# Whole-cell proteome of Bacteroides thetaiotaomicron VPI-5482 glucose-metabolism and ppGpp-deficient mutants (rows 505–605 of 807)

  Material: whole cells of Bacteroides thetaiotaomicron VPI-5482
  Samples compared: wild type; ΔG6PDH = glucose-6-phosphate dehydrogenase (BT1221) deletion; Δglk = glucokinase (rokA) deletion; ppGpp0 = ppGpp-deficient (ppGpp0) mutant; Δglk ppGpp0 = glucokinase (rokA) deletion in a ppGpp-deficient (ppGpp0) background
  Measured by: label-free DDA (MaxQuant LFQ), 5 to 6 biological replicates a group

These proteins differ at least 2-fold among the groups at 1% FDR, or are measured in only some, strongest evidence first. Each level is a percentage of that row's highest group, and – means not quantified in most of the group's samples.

symbol	protein_id	name	wild type	ΔG6PDH	Δglk	ppGpp0	Δglk ppGpp0
BT_0083	Q8ABM7	HEPN_RiboL-PSP domain-containing protein	57	44	100	47	100
rnfC	Q8AA47	Ion-translocating oxidoreductase complex subunit C (EC 7.-.-.-) (Rnf electron transport complex subunit C)	100	46	70	99	86
BT_2055	Q8A631	Putative biopolymer transport protein	100	48	69	99	65
BT_0630	Q8AA35	Exodeoxyribonuclease	44	58	100	42	70
BT_3958	Q8A0R3	SusC homolog	85	31	31	100	60
BT_1936	Q8A6E8	HEAT repeat domain-containing protein	32	26	81	42	100
BT_1897	Q8A6I7	Putative lemA protein	94	40	66	100	70
BT_1782	Q8A6U4	Putative phosphoesterase	41	98	100	43	72
BT_0066	Q8ABP4	Major outer membrane protein OmpA	55	34	100	34	70
BT_3241	Q8A2R4	SusD homolog	82	–	100	59	38
ackA	Q8A1G8	Acetate kinase	91	80	47	100	62
BT_4186	Q8A035	DUF4861 domain-containing protein	89	32	52	100	87
miaB	Q8A2W0	tRNA-2-methylthio-N(6)-dimethylallyladenosine synthase	76	62	48	100	66
BT_1804	Q8A6S2	Electron transfer flavoprotein beta-subunit	92	46	79	100	92
BT_4412	Q89ZG5	Transglutaminase-like protein	56	27	100	51	91
argR	Q8A1A4	Arginine repressor	78	48	49	100	46
BT_1009	Q8A908	Dihydroorotate dehydrogenase (quinone) (EC 1.3.5.2) (DHOdehase) (Dihydroorotate oxidase)	100	35	–	89	–
BT_3516	Q8A1Z2	Arabinan endo-1,5-alpha-L-arabinosidase A	56	63	77	49	100
BT_0584	Q8AA81	Putative outer membrane protein	34	100	90	45	39
BT_3082	Q8A373	2,6-beta-D-fructofuranosidase	96	39	77	54	100
fucI	Q9RQ13	L-fucose isomerase	85	49	90	78	100
BT_4195	Q8A026	Arc domain-containing protein	–	100	89	27	54
BT_0306	Q8AB06	Outer membrane protein oprM	44	100	71	49	74
BT_1183	Q8A8I4	Two-component system sensor histidine kinase/response regulator, hybrid (One component system)	39	42	100	42	88
BT_1587	Q8A7D7	GCN5-related N-acetyltransferase	29	55	100	–	82
BT_0372	Q8AAU2	Aldose 1-epimerase (EC 5.1.3.3)	75	43	86	97	100
BT_3409	Q8A296	cysteine desulfurase (EC 2.8.1.7)	54	100	83	47	58
BT_4508	Q89Z69	SEC-C motif-containing protein	56	49	72	54	100
BT_3193	Q8A2W2	Putative coenzyme A transferase	100	55	58	83	48
BT_3803	Q8A164	Putative zinc protease	51	86	100	47	63
BT_0489	Q8AAH6	Putative gluconate aldolase	69	51	40	100	51
adk	Q89ZJ0	Adenylate kinase	82	69	41	100	53
BT_3874	Q8A0Z7	DUF4488 domain-containing protein	100	–	52	46	24
BT_0524	Q8AAE1	Putative two-component system response regulator	27	59	100	36	63
BT_3368	Q8A2D7	Glycoside transferase family 4	39	80	100	35	64
ddl	Q8A1F3	D-alanine--D-alanine ligase	82	48	49	100	69
BT_4054	Q8A0G7	Putative transcriptional regulator	23	–	74	21	100
BT_0169	Q8ABE1	Putative endonuclease/exonuclease/phosphatase	100	41	83	98	83
BT_0836	Q8A9H9	endopeptidase La (EC 3.4.21.53)	66	62	44	100	49
BT_2230	Q8A5K9	DNA polymerase III subunit alpha (EC 2.7.7.7)	61	39	62	76	100
BT_3338	Q8A2G7	AcrB/AcrD family multidrug resistance protein	80	100	43	79	48
tpx	Q8A845	Thiol peroxidase (Tpx) (EC 1.11.1.24) (Peroxiredoxin tpx) (Prx) (Thioredoxin peroxidase) (Thioredoxin-dependent peroxiredoxin)	53	100	81	46	66
BT_2756	Q8A447	Anaerobic C4-dicarboxylate transporter dcuB	23	100	80	24	38
BT_2553	Q8A4P4	AAA-ATPase_like domain-containing protein	45	100	86	44	66
BT_0239	Q8AB72	Thiol:disulfide interchange protein	64	89	100	45	67
BT_p548203	Q8ABZ5	PadR domain-containing protein	45	36	67	42	100
BT_0975	Q8A942	ThrE domain-containing protein	92	84	40	100	71
BT_1914	Q8A6H0	Thioredoxin	–	91	100	–	43
BT_1352	Q8A822	Glycoside transferase family 4	100	36	90	72	84
BT_1342	Q8A832	Putative UDP-glucuronic acid epimerase	100	77	54	94	38
BT_3786	Q8A180	Two-component system sensor histidine kinase/response regulator, hybrid (One-component system)	97	18	82	89	100
BT_3453	Q8A253	Penicillin-binding protein	42	47	89	56	100
BT_4494	Q89Z83	N-acetyltransferase domain-containing protein	48	88	100	40	43
miaA2	Q89ZQ3	tRNA dimethylallyltransferase 2	85	48	73	100	85
BT_0316	Q8AAZ6	Putative hemin receptor	91	92	57	100	46
mutS2	Q89YQ1	Endonuclease MutS2 (EC 3.1.-.-)	49	56	60	77	100
BT_1493	Q8A7N1	N-acetyltransferase domain-containing protein	37	100	73	50	54
BT_0754	Q8A9R1	SusC homolog	49	19	33	100	36
BT_1623	Q8A7A2	Putative membrane protein	–	94	100	–	41
dnaK	Q89YW6	Chaperone protein DnaK	40	100	90	59	56
BT_3901a	E7MCB0	Conserved hypothetical membrane protein	48	100	59	61	40
BT_1809	Q8A6R7	Conserved protein, with weak BamHI domain	100	48	84	98	98
BT_0147	Q8ABG3	Lipoprotein	–	35	100	25	68
BT_3446	Q8A260	Cell division protein FtsQ	34	53	100	51	83
greA	Q8A4N4	Transcription elongation factor GreA (Transcript cleavage factor GreA)	100	89	89	82	34
thiL	Q8A6J9	Thiamine-monophosphate kinase (TMP kinase) (Thiamine-phosphate kinase) (EC 2.7.4.16)	49	100	95	57	80
BT_1200	Q8A8G7	DUF4251 domain-containing protein	61	100	78	57	41
BT_4453	Q89ZC4	6-carboxy-5,6,7,8-tetrahydropterin synthase (EC 4.-.-.-)	59	45	55	88	100
BT_0135	Q8ABH5	HipA_2 domain-containing protein	49	100	100	39	69
BT_0924	Q8A993	S-layer domain containing protein	60	45	56	69	100
BT_0926	Q8A991	ABC-type transport, permease protein	61	33	52	57	100
rpmI	Q8AAP0	Large ribosomal subunit protein bL35	83	100	55	77	41
BT_1292	Q8A882	Thiol:disulfide interchange protein	52	60	100	46	65
BT_3933	Q8A0T8	Chorismate mutase/prephenate dehydratase (TyrA)	90	94	49	100	94
BT_3515	Q8A1Z3	Putatuve glycosylhydrolase	48	59	84	49	100
murB	Q8A806	UDP-N-acetylenolpyruvoylglucosamine reductase	83	54	44	100	60
BT_0456	Q8AAK8	Beta-hexosaminidase	52	–	85	29	100
BT_2799	Q8A405	Putative PfkB family carbohydrate kinase	67	70	47	100	71
BT_0585	Q8AA80	Flavin reductase-like, FMN-binding	47	100	76	51	45
BT_2923	Q8A3N1	Two-component system sensor histidine kinase/response regulator, hybrid (One-component system)	31	100	87	32	52
argF'	Q8A1E9	N-succinylornithine carbamoyltransferase	45	100	65	49	55
BT_1275	G8JZS7	L-fuculose kinase	35	–	83	43	100
trpA	Q8AAD8	Tryptophan synthase alpha chain	52	100	49	60	35
BT_3864	Q8A107	tryptophan--tRNA ligase (EC 6.1.1.2)	94	70	49	100	52
BT_2076	Q8A610	Acetolactate synthase small subunit (AHAS) (ALS) (EC 2.2.1.6) (Acetohydroxy-acid synthase small subunit)	77	55	51	100	37
folD	Q8A7B8	Bifunctional protein FolD	72	50	56	80	100
BT_2033	Q8A653	SusD homolog	38	–	–	100	–
BT_3991	Q8A0N0	Putative alpha-1,2-mannosidase	64	36	100	63	87
BT_1481	Q8A7P3	DUF553 domain-containing protein	44	100	72	43	62
BT_2134	Q8A5V2	Putative HD superfamily hydrolase	79	43	53	100	66
BT_0837	Q8A9H8	ATP-dependent protease	76	73	49	100	56
BT_3992	Q8A0M9	Putative anti-sigma factor	64	35	100	78	86
BT_2554	Q8A4P3	Putative DNA-binding protein	43	78	100	43	39
BT_3237	Q8A2R8	Substrate import-associated zinc metallohydrolase lipoprotein	100	28	62	73	35
BT_0805	Q8A9L0	Putative membrane protein	–	100	57	–	36
BT_0566	Q8AA99	Alanyl-tRNA synthetase	45	31	87	51	100
BT_1561	Q8A7G3	DUF4783 domain-containing protein	100	38	40	81	49
BT_1698	Q8A727	Putative oxaloacetate decarboxylase gamma chain	66	33	79	59	100
BT_3410	Q8A295	UPF0145 protein BT_3410	80	89	60	100	46
rplT	Q8AAN9	Large ribosomal subunit protein bL20	73	79	52	100	49
BT_0216	Q8AB94	Putative rubrerythrin	100	45	80	84	54